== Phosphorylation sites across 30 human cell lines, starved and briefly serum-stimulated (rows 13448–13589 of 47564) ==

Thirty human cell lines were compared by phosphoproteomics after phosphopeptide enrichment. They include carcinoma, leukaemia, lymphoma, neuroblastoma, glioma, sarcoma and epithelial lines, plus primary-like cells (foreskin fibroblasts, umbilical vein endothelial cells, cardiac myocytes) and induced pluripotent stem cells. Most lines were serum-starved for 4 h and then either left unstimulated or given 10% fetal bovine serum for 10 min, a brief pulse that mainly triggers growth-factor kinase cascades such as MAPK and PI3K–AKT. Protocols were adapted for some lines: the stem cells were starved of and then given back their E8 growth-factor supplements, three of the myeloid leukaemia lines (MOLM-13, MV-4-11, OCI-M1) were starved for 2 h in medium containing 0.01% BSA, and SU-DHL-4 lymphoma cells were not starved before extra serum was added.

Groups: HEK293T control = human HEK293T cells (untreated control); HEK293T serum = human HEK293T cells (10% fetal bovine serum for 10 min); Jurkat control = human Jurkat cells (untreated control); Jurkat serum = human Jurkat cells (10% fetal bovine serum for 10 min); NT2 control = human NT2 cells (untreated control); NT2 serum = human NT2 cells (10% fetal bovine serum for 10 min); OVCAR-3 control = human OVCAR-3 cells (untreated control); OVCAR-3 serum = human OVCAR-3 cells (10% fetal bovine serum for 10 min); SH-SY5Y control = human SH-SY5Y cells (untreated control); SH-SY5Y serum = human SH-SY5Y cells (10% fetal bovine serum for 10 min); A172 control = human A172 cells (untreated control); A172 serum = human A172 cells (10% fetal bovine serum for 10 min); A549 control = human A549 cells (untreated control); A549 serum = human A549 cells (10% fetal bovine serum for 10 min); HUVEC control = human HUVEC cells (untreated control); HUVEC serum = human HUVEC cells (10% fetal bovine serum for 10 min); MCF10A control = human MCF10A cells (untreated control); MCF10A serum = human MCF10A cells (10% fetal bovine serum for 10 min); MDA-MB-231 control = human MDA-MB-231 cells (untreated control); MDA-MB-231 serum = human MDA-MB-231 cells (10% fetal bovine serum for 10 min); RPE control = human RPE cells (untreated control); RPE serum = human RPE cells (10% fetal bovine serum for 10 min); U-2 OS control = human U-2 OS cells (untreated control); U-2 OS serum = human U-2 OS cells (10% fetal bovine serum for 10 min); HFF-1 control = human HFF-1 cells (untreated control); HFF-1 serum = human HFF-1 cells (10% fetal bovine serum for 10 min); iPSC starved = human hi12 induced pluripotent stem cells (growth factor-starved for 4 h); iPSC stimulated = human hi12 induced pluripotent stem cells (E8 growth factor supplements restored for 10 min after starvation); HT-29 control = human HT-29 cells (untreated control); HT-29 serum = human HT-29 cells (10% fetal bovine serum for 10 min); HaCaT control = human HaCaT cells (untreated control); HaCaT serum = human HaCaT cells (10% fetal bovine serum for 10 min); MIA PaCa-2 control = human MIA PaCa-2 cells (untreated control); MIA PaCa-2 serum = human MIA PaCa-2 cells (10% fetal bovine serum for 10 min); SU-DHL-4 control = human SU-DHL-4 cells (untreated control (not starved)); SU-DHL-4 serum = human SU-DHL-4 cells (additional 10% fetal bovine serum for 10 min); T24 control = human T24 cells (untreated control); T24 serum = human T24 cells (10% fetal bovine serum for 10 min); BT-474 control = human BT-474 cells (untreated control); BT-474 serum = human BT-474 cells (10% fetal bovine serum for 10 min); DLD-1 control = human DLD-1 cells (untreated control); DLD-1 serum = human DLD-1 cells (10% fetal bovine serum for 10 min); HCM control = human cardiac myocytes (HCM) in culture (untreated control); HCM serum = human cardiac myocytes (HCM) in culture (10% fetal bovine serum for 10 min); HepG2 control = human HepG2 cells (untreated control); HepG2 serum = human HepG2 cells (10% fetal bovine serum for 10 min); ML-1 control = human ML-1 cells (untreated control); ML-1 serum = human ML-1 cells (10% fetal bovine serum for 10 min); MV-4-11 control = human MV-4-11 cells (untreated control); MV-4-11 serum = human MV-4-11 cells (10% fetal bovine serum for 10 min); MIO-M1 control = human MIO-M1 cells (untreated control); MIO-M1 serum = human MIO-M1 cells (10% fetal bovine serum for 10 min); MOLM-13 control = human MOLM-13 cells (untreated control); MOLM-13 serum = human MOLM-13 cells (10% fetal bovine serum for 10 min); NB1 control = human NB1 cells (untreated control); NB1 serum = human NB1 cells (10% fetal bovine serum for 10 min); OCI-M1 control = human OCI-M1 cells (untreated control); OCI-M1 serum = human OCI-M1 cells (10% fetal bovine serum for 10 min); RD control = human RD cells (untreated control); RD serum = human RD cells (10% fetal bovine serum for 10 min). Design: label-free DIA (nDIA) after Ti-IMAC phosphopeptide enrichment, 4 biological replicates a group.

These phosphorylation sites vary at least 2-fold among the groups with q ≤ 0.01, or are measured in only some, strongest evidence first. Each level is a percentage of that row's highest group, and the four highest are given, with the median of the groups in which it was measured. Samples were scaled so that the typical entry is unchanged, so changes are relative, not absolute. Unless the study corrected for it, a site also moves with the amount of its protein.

gene_name,residue,accession,levels
RNF8,S157,O76064,"HEK293T serum (100), HEK293T control (93), HepG2 control (81), HepG2 serum (80), median of 60 (32)"
PCNX3,S505,Q9H6A9,"HCM control (100), ML-1 serum (73), T24 control (71), HEK293T serum (64), median of 58 (27)"
ANAPC4,S779,Q9UJX5,"RPE serum (100), RPE control (96), HUVEC serum (89), A172 serum (86), median of 36 (24)"
SLC4A4,S86,Q9Y6R1,"RPE serum (100), HFF-1 serum (75), A549 serum (56), HCM serum (9), median of 22 (1)"
MAST2,S1381,Q6P0Q8,"HFF-1 control (100), HCM control (63), HFF-1 serum (58), MIO-M1 control (54), median of 60 (19)"
OSBPL8,S314,Q9BZF1,"Jurkat serum (100), SH-SY5Y serum (78), HepG2 control (75), Jurkat control (72), median of 60 (33)"
ZMYM2,S522,Q9UBW7,"iPSC stimulated (100), iPSC starved (52), NT2 serum (48), NT2 control (15), median of 26 (4)"
HNRNPCL1,S31,O60812,"SU-DHL-4 control (100), SU-DHL-4 serum (67), OCI-M1 control (57), OCI-M1 serum (55), median of 20 (12)"
ARFGEF1,S1566,Q9Y6D6,"HT-29 serum (100), HT-29 control (90), BT-474 serum (69), BT-474 control (60), median of 56 (17)"
GTF3C2,T486,Q8WUA4,"MOLM-13 control (100), Jurkat serum (58), Jurkat control (57), NT2 serum (57), median of 34 (18)"
TLE3,S217,Q04726,"SU-DHL-4 serum (100), SU-DHL-4 control (65), OCI-M1 control (18), HEK293T control (16), median of 40 (4)"
ZMYM3,S214,Q14202,"NT2 serum (100), NT2 control (100), HepG2 serum (49), HT-29 serum (48), median of 60 (25)"
RIPOR2,Y1043,Q9Y4F9,"HCM control (100), HCM serum (96), MIO-M1 serum (73), MIO-M1 control (65), median of 46 (16)"
SF3A1,S413,Q15459,"MOLM-13 control (100), MOLM-13 serum (77), MV-4-11 serum (77), MV-4-11 control (47), median of 40 (8)"
ANKRD63,S283,C9JTQ0,"NB1 control (100), NB1 serum (86), HEK293T control (61), HEK293T serum (50), median of 24 (8)"
TRAPPC8,S311,Q9Y2L5,"HFF-1 control (100), RPE control (93), RPE serum (75), A549 control (47), median of 36 (13)"
PKP2,S294,Q99959,"HepG2 serum (100), HepG2 control (99), DLD-1 serum (95), DLD-1 control (93), median of 42 (26)"
KMT2C,S4034,Q8NEZ4,"BT-474 control (100), BT-474 serum (97), MIO-M1 control (61), NB1 control (60), median of 60 (29)"
CPAP,S859,Q9HC77,"MOLM-13 serum (100), MOLM-13 control (54), SH-SY5Y control (53), HT-29 serum (47), median of 50 (11)"
USP54,S1531,Q70EL1,"RD control (100), OVCAR-3 control (98), RD serum (95), SH-SY5Y control (86), median of 50 (17)"
ATIC,S563,P31939,"HepG2 serum (100), A549 control (78), HepG2 control (77), HCM control (69), median of 38 (22)"
KPNA1,S244,P52294,"SU-DHL-4 control (100), BT-474 control (91), HFF-1 serum (87), OVCAR-3 control (85), median of 48 (43)"
MAP3K2,S109,Q9Y2U5,"HepG2 serum (100), HepG2 control (74), NB1 control (12), A549 serum (8), median of 20 (4)"
DOCK1,S1823,Q14185,"HFF-1 serum (100), SH-SY5Y serum (82), T24 serum (63), U-2 OS serum (63), median of 34 (18)"
C2orf74,S146,A8MZ97,"HaCaT serum (100), ML-1 serum (80), HaCaT control (25), MIO-M1 serum (24), median of 26 (7)"
GYS1,S710,P13807,"MIA PaCa-2 serum (100), SU-DHL-4 control (89), SU-DHL-4 serum (84), MIO-M1 serum (79), median of 56 (18)"
SEC16A,T65,O15027,"BT-474 serum (100), BT-474 control (83), OVCAR-3 control (45), OVCAR-3 serum (40), median of 28 (16)"
BPNT1,S240,O95861,"SU-DHL-4 control (100), SU-DHL-4 serum (83), HT-29 control (33), OVCAR-3 control (29), median of 24 (10)"
PLEC,S3796,Q15149,"MCF10A serum (100), MCF10A control (87), HFF-1 serum (62), HCM serum (58), median of 24 (12)"
KMT2D,S4822,O14686,"SH-SY5Y control (100), NT2 serum (99), SH-SY5Y serum (96), SU-DHL-4 control (88), median of 60 (43)"
SRSF3,S5,P84103,"SU-DHL-4 control (100), SU-DHL-4 serum (76), HepG2 serum (61), MOLM-13 control (59), median of 58 (14)"
NAMPT,S314,P43490,"SU-DHL-4 control (100), MCF10A control (80), SU-DHL-4 serum (76), MCF10A serum (75), median of 36 (7)"
DDX50,S613,Q9BQ39,"MDA-MB-231 serum (100), ML-1 control (99), MOLM-13 serum (88), MOLM-13 control (84), median of 18 (47)"
ARFIP2,T76,P53365,"BT-474 serum (100), BT-474 control (86), HaCaT control (79), OVCAR-3 control (61), median of 36 (23)"
CD44,T720,P16070,"HaCaT control (100), HaCaT serum (56), A172 control (28), A172 serum (26), median of 20 (5)"
AFF1,S750,P51825,"MOLM-13 control (100), MOLM-13 serum (93), MV-4-11 serum (70), MV-4-11 control (65), median of 60 (14)"
RPN1,S535,P04843,"HepG2 serum (100), HepG2 control (98), MIO-M1 control (64), HUVEC control (62), median of 60 (24)"
TMCC3,S4,Q9ULS5,"OVCAR-3 control (100), OVCAR-3 serum (92), HaCaT control (54), HaCaT serum (41), median of 32 (6)"
MSH6,S137,P52701,"NT2 serum (100), HepG2 serum (95), iPSC stimulated (89), NT2 control (89), median of 60 (33)"
NCKIPSD,Y161,Q9NZQ3,"MDA-MB-231 control (100), HCM serum (95), NT2 control (91), DLD-1 control (86), median of 60 (32)"
KIF22,S427,Q14807,"Jurkat control (100), Jurkat serum (87), MOLM-13 control (82), SH-SY5Y control (77), median of 46 (33)"
SIRT6,T294,Q8N6T7,"MV-4-11 serum (100), MV-4-11 control (98), MOLM-13 serum (68), MOLM-13 control (61), median of 60 (17)"
AKT1S1,T246,Q96B36,"HCM serum (100), A172 serum (88), HFF-1 serum (88), MIA PaCa-2 serum (87), median of 60 (31)"
AEBP2,S18,Q6ZN18,"Jurkat serum (100), Jurkat control (84), NT2 serum (83), iPSC starved (73), median of 60 (21)"
LMTK2,S883,Q8IWU2,"SH-SY5Y serum (100), SH-SY5Y control (72), BT-474 serum (51), A549 control (49), median of 30 (12)"
PRKAB2,S108,O43741,"U-2 OS serum (100), HFF-1 serum (92), HFF-1 control (82), HUVEC serum (80), median of 60 (24)"
ZFYVE9,S668,O95405,"RPE serum (100), A172 serum (78), iPSC stimulated (64), MCF10A serum (60), median of 54 (21)"
INCENP,S214,Q9NQS7,"NB1 serum (100), Jurkat control (64), Jurkat serum (52), NB1 control (45), median of 36 (20)"
CAMK2B,S423,Q13554,"RPE serum (100), MIA PaCa-2 serum (80), BT-474 control (64), RPE control (58), median of 16 (8)"
SRRM2,S901,Q9UQ35,"SU-DHL-4 serum (100), SU-DHL-4 control (93), HEK293T control (88), Jurkat control (79), median of 30 (25)"
ATP2B1,S1178,P20020,"T24 control (100), T24 serum (70), HaCaT serum (69), SU-DHL-4 control (52), median of 16 (7)"
TFEB,S109 and/or S114,P19484,"RPE control (100), A172 control (93), A172 serum (78), SU-DHL-4 serum (70), median of 46 (16)"
PPP1R12C,S399,Q9BZL4,"HUVEC serum (100), HUVEC control (99), A549 serum (69), SU-DHL-4 control (63), median of 52 (11)"
FOXA2,S416,Q9Y261,"HepG2 serum (100), HepG2 control (97), A549 serum (27), A549 control (22), median of 12 (12)"
ZNF616,S49,Q08AN1,"iPSC stimulated (100), iPSC starved (95), BT-474 control (80), BT-474 serum (70), median of 36 (31)"
ITPKB,S588,P27987,"MDA-MB-231 control (100), MCF10A serum (79), NB1 serum (75), BT-474 control (71), median of 18 (42)"
PHACTR4,S443,Q8IZ21,"DLD-1 serum (100), U-2 OS serum (93), DLD-1 control (81), iPSC stimulated (77), median of 60 (33)"
ZNF385A,T180,Q96PM9,"HaCaT control (100), HaCaT serum (91), OCI-M1 control (58), OCI-M1 serum (46), median of 16 (9)"
MED13,S530 and/or S537,Q9UHV7,"U-2 OS control (100), OVCAR-3 serum (100), OVCAR-3 control (91), U-2 OS serum (89), median of 58 (37)"
SLK,S777,Q9H2G2,"MIA PaCa-2 serum (100), MIA PaCa-2 control (58), HT-29 serum (37), RD control (34), median of 52 (8)"
CHD1,S1683,O14646,"Jurkat serum (100), HEK293T control (99), HEK293T serum (96), Jurkat control (94), median of 50 (19)"
HIVEP2,S296,P31629,"MCF10A control (100), OCI-M1 control (99), MCF10A serum (89), RD serum (89), median of 50 (20)"
PCNT,S1632,O95613,"OCI-M1 serum (100), RD control (90), Jurkat serum (90), OCI-M1 control (89), median of 52 (24)"
PHACTR4,S344,Q8IZ21,"NT2 control (100), HEK293T control (85), OVCAR-3 control (81), DLD-1 control (74), median of 60 (24)"
ALPP,S114,P05187,"HaCaT control (100), HaCaT serum (53), ML-1 control (43), DLD-1 control (7), median of 8 (4)"
AHCTF1,Y1145,Q8WYP5,"SU-DHL-4 serum (100), HEK293T control (58), OVCAR-3 control (50), MIA PaCa-2 control (46), median of 30 (21)"
MATR3,S188,P43243,"SU-DHL-4 serum (100), T24 serum (61), MDA-MB-231 serum (58), SU-DHL-4 control (58), median of 60 (25)"
CFL1,Y68,P23528,"MV-4-11 serum (100), MV-4-11 control (74), MOLM-13 serum (61), MOLM-13 control (46), median of 22 (10)"
RAB11FIP1,S435,Q6WKZ4,"ML-1 serum (100), ML-1 control (84), MCF10A control (77), MOLM-13 serum (71), median of 58 (16)"
SHROOM4,S664,Q9ULL8,"HUVEC control (100), HUVEC serum (41), MIO-M1 control (26), MIO-M1 serum (18), median of 24 (5)"
KIF17,S369,Q9P2E2,"HEK293T control (100), HEK293T serum (87), NT2 control (74), iPSC starved (63), median of 14 (13)"
PAWR,S231,Q96IZ0,"HT-29 control (100), NT2 control (97), OVCAR-3 serum (82), HEK293T control (81), median of 46 (13)"
RALGPS2,T361,Q86X27,"HFF-1 control (100), HFF-1 serum (90), HCM serum (49), HCM control (43), median of 50 (19)"
DIP2B,S187,Q9P265,"HaCaT control (100), HaCaT serum (83), MV-4-11 control (48), MCF10A control (40), median of 34 (16)"
CDC23,T582,Q9UJX2,"iPSC starved (100), SU-DHL-4 control (77), Jurkat serum (72), Jurkat control (71), median of 40 (28)"
RGPD4,S1305,Q7Z3J3,"SU-DHL-4 control (100), SU-DHL-4 serum (86), iPSC starved (59), NT2 serum (44), median of 58 (15)"
DKC1,S453,O60832,"HEK293T control (100), OVCAR-3 serum (100), RD serum (90), RD control (89), median of 60 (15)"
SRRM2,S1497,Q9UQ35,"NT2 control (100), HEK293T control (82), Jurkat control (79), MIA PaCa-2 control (79), median of 38 (11)"
PCNX3,S1697,Q9H6A9,"SH-SY5Y control (100), SH-SY5Y serum (93), MCF10A control (92), MIA PaCa-2 control (92), median of 48 (31)"
SHANK2,S1380,Q9UPX8,"BT-474 control (100), NT2 serum (43), A549 control (41), BT-474 serum (41), median of 20 (19)"
FAM53C,S255,Q9NYF3,"Jurkat serum (100), Jurkat control (94), A172 serum (60), RD control (56), median of 32 (27)"
ELL2,S503,O00472,"HepG2 control (100), HaCaT control (97), HaCaT serum (90), HepG2 serum (83), median of 38 (7)"
MED12L,S637,Q86YW9,"Jurkat control (100), Jurkat serum (72), NT2 control (63), NT2 serum (27), median of 20 (4)"
TAB2,S372,Q9NYJ8,"A172 control (100), A172 serum (92), MCF10A control (88), MCF10A serum (82), median of 60 (19)"
ANLN,S323,Q9NQW6,"MIO-M1 control (100), MIO-M1 serum (91), MDA-MB-231 serum (75), HaCaT serum (75), median of 60 (33)"
SUV39H1,S391,O43463,"MOLM-13 serum (100), MOLM-13 control (100), HEK293T control (81), Jurkat control (79), median of 58 (32)"
ZNF511,S214,Q8NB15,"DLD-1 control (100), OCI-M1 control (95), OCI-M1 serum (85), DLD-1 serum (76), median of 48 (20)"
NHSL3,S339,Q9P206,"MCF10A serum (100), RPE serum (92), HaCaT serum (90), ML-1 serum (80), median of 48 (18)"
MISP,T172,Q8IVT2,"A549 serum (100), DLD-1 serum (90), DLD-1 control (34), A549 control (24), median of 18 (4)"
ZNF609,S252,O15014,"HepG2 serum (100), HT-29 serum (90), HT-29 control (85), A549 control (85), median of 46 (44)"
CAMSAP1,S416,Q5T5Y3,"NB1 control (100), NB1 serum (63), SH-SY5Y control (54), DLD-1 serum (51), median of 40 (14)"
C11orf52,S62,Q96A22,"HaCaT serum (100), HaCaT control (56), HT-29 serum (55), HT-29 control (25), median of 16 (1)"
WNK1,S11,Q9H4A3,"MIO-M1 serum (100), MIO-M1 control (50), MIA PaCa-2 serum (47), A172 serum (37), median of 36 (16)"
MDC1,S793,Q14676,"HEK293T serum (100), HEK293T control (94), SH-SY5Y control (88), SU-DHL-4 control (86), median of 60 (43)"
CEP192,S2110,Q8TEP8,"HFF-1 control (100), OVCAR-3 control (85), A172 control (85), A549 control (82), median of 56 (43)"
ASF1A,S175,Q9Y294,"HEK293T serum (100), A549 serum (73), U-2 OS serum (60), U-2 OS control (54), median of 28 (13)"
TBL1X,S45,O60907,"ML-1 serum (100), ML-1 control (91), BT-474 serum (66), BT-474 control (62), median of 48 (4)"
SSX2IP,S312,Q9Y2D8,"OCI-M1 serum (100), OCI-M1 control (80), MOLM-13 serum (27), Jurkat serum (24), median of 36 (6)"
CREBBP,S2351,Q92793,"HUVEC control (100), NB1 control (80), T24 control (77), HEK293T control (70), median of 60 (22)"
BLTP1,S4097,Q2LD37,"HFF-1 serum (100), U-2 OS serum (65), RPE serum (47), ML-1 serum (47), median of 20 (9)"
CLMN,S526,Q96JQ2,"MCF10A serum (100), MCF10A control (72), A549 serum (65), OVCAR-3 serum (62), median of 26 (6)"
FAM91A1,S332,Q658Y4,"A549 serum (100), A549 control (86), RPE serum (84), RPE control (71), median of 56 (13)"
ELK3,S396,P41970,"HUVEC control (100), HUVEC serum (88), RPE control (53), T24 control (48), median of 58 (14)"
PDXDC1,S714,Q6P996,"MV-4-11 serum (100), OCI-M1 serum (100), MOLM-13 serum (90), MV-4-11 control (86), median of 54 (16)"
MAST3,S146,O60307,"MIA PaCa-2 serum (100), SU-DHL-4 control (91), SU-DHL-4 serum (75), MV-4-11 control (75), median of 58 (11)"
TET2,S38,Q6N021,"NB1 control (100), NB1 serum (89), MOLM-13 serum (52), MV-4-11 control (44), median of 40 (15)"
CEP85,T35,Q6P2H3,"OCI-M1 control (100), OCI-M1 serum (89), RD serum (87), iPSC stimulated (82), median of 50 (24)"
TNKS1BP1,S936,Q9C0C2,"HaCaT serum (100), MCF10A serum (95), ML-1 serum (62), HaCaT control (54), median of 54 (10)"
PARD3,S809,Q8TEW0,"iPSC stimulated (100), U-2 OS serum (92), A549 serum (85), U-2 OS control (74), median of 42 (33)"
EHMT1,S38,Q9H9B1,"U-2 OS serum (100), SH-SY5Y serum (76), U-2 OS control (58), A172 serum (44), median of 50 (14)"
CEP170B,S772,Q9Y4F5,"HFF-1 control (100), HaCaT control (100), MCF10A control (95), HaCaT serum (94), median of 54 (36)"
BRCA1,S632,P38398,"Jurkat serum (100), Jurkat control (68), MV-4-11 control (39), MV-4-11 serum (38), median of 40 (8)"
TRIO,S1724,O75962,"HFF-1 serum (100), HFF-1 control (99), HUVEC control (90), HUVEC serum (87), median of 54 (21)"
SYNC,S132,Q9H7C4,"RPE serum (100), MIO-M1 serum (69), RPE control (66), MIO-M1 control (41), median of 16 (29)"
TFEB,S423,P19484,"SU-DHL-4 serum (100), A172 serum (71), HaCaT serum (56), HaCaT control (48), median of 36 (14)"
ACLY,S574,P53396,"ML-1 control (100), HepG2 control (93), ML-1 serum (82), HepG2 serum (82), median of 38 (18)"
BLTP3A,S950,Q6BDS2,"Jurkat serum (100), Jurkat control (86), U-2 OS serum (76), A172 serum (66), median of 34 (17)"
ITGB1,Y783,P05556,"HCM control (100), HUVEC control (93), HUVEC serum (71), A549 control (61), median of 24 (27)"
KDM3B,S744,Q7LBC6,"MIA PaCa-2 serum (100), MIA PaCa-2 control (84), iPSC starved (78), iPSC stimulated (74), median of 36 (34)"
PTPN14,S465,Q15678,"A172 serum (100), A172 control (93), HUVEC serum (90), HUVEC control (90), median of 50 (33)"
EPB41L2,S683,O43491,"HFF-1 control (100), HEK293T control (91), U-2 OS control (83), HCM control (80), median of 54 (16)"
PGM1,S408,P36871,"MCF10A control (100), MCF10A serum (72), ML-1 serum (12), ML-1 control (11), median of 12 (4)"
PRRC2C,S395,Q9Y520,"HCM control (100), HT-29 control (98), HT-29 serum (68), HCM serum (17), median of 16 (2)"
STRADB,Y30,Q9C0K7,"Jurkat control (100), RD serum (79), RPE serum (68), RD control (63), median of 22 (19)"
ETV1,S216,P50549,"RD serum (100), RD control (91), HCM serum (11), MDA-MB-231 serum (9), median of 22 (2)"
EML3,T881,Q32P44,"HCM serum (100), T24 control (62), HUVEC serum (62), T24 serum (57), median of 60 (17)"
CRAMP1,S596,Q96RY5,"MV-4-11 serum (100), MV-4-11 control (97), RD control (62), NB1 control (42), median of 46 (11)"
MICALL2,S494,Q8IY33,"MIO-M1 control (100), MIO-M1 serum (78), HUVEC control (72), U-2 OS serum (68), median of 58 (18)"
ESS2,Y102,Q96DF8,"U-2 OS serum (100), MDA-MB-231 control (99), SH-SY5Y serum (89), HEK293T serum (77), median of 54 (18)"
NUDCD3,S146,Q8IVD9,"SU-DHL-4 control (100), SU-DHL-4 serum (91), MIO-M1 serum (69), MIO-M1 control (57), median of 60 (10)"
REPIN1,S27,Q9BWE0,"BT-474 serum (100), BT-474 control (97), HT-29 serum (84), HT-29 control (80), median of 56 (38)"
GTF2I,S207,P78347,"SH-SY5Y serum (100), BT-474 control (79), BT-474 serum (76), NT2 serum (75), median of 42 (29)"
GOLGA3,S1392,Q08378,"BT-474 serum (100), HUVEC control (89), Jurkat control (88), OCI-M1 control (84), median of 50 (43)"
WIZ,S1025,O95785,"U-2 OS serum (100), SU-DHL-4 serum (85), U-2 OS control (64), RD serum (52), median of 28 (8)"
ZNF526,S187,Q8TF50,"MV-4-11 serum (100), MV-4-11 control (92), HT-29 control (50), A549 control (42), median of 50 (16)"
SLC25A6,S22,P12236,"MOLM-13 control (100), MOLM-13 serum (89), MIA PaCa-2 control (36), ML-1 control (35), median of 48 (6)"
PLEKHH2,S459,Q8IVE3,"HFF-1 control (100), T24 control (94), ML-1 serum (81), ML-1 control (75), median of 34 (12)"
RSL1D1,S392,O76021,"Jurkat control (100), Jurkat serum (62), T24 serum (48), HEK293T control (48), median of 36 (14)"
RRS1,S5,Q15050,"MOLM-13 control (100), MOLM-13 serum (89), SU-DHL-4 control (84), SU-DHL-4 serum (69), median of 56 (16)"
ANXA5,S37,P08758,"HFF-1 control (100), HFF-1 serum (90), HCM control (79), HCM serum (75), median of 40 (11)"
RPSA,S2,P08865,"MOLM-13 serum (100), MOLM-13 control (89), HEK293T control (40), MV-4-11 serum (35), median of 48 (9)"
PAICS,T238,P22234,"HepG2 serum (100), HepG2 control (96), Jurkat control (73), Jurkat serum (72), median of 60 (36)"